Metabolite levels in human HT1080 cells after short treatment with three GPX4 inhibitors

GPX4 uses glutathione to reduce phospholipid hydroperoxides, and blocking it lets lipid peroxidation build up until cells die by ferroptosis. HT1080 fibrosarcoma cells were given the vehicle (DMSO) or one of three GPX4 inhibitors at 10 µM for 2 h, an early time point before widespread death. RSL3 and ML162 are reactive chloroacetamides that bind GPX4 covalently. ML210 is a prodrug that cells convert into a nitrile oxide that binds the same enzyme.

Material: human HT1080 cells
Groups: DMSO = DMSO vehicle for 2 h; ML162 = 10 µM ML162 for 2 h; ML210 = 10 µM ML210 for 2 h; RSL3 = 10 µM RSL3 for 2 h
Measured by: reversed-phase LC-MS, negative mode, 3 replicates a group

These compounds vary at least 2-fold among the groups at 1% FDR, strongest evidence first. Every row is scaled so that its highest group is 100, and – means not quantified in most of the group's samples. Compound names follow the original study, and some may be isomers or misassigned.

N-Carbamoylaspartic acid: DMSO = 100, ML162 = 2, ML210 = 35, RSL3 = 5; FGAR: DMSO = 100, ML162 = 11, ML210 = 36, RSL3 = 13; Inosine: DMSO = 16, ML162 = 100, ML210 = 47, RSL3 = 77; Glycerol 3-phosphate: DMSO = 100, ML162 = 23, ML210 = 35, RSL3 = 30; Uridine: DMSO = 25, ML162 = 100, ML210 = 53, RSL3 = 68; Guanosine: DMSO = 35, ML162 = 100, ML210 = 86, RSL3 = 98; Fructose 1,6-bisphosphate: DMSO = 100, ML162 = 35, ML210 = 53, RSL3 = 44; Octulose bisphosphate: DMSO = 100, ML162 = 37, ML210 = 59, RSL3 = 43; CMP: DMSO = 41, ML162 = 100, ML210 = 39, RSL3 = 56; AMP: DMSO = 49, ML162 = 100, ML210 = 36, RSL3 = 64; Glucose 1-phosphate: DMSO = 100, ML162 = 34, ML210 = 60, RSL3 = 47.
dATP: DMSO = 100, ML162 = 41, ML210 = 74, RSL3 = 56; Indole-3-carboxylic acid: DMSO = 100, ML162 = 40, ML210 = 58, RSL3 = 44; dCTP: DMSO = 100, ML162 = 40, ML210 = 67, RSL3 = 46; dTTP: DMSO = 100, ML162 = 43, ML210 = 57, RSL3 = 49; CDP: DMSO = 47, ML162 = 100, ML210 = 48, RSL3 = 82.

Glycerol 3-phosphate is lower with all three inhibitors than with vehicle. So are several glycolytic and sugar phosphates, such as fructose 1,6-bisphosphate and glucose 1-phosphate, and deoxynucleotide triphosphates. N-carbamoylaspartate, an early intermediate of pyrimidine synthesis, falls steeply with ML162 and RSL3 and less with ML210, while the nucleosides inosine, uridine and guanosine reach their highest levels with ML162. Chloroacetamide inhibitors are electrophilic and can also hit other selenoproteins such as thioredoxin reductase, so not every change need stem from GPX4 itself.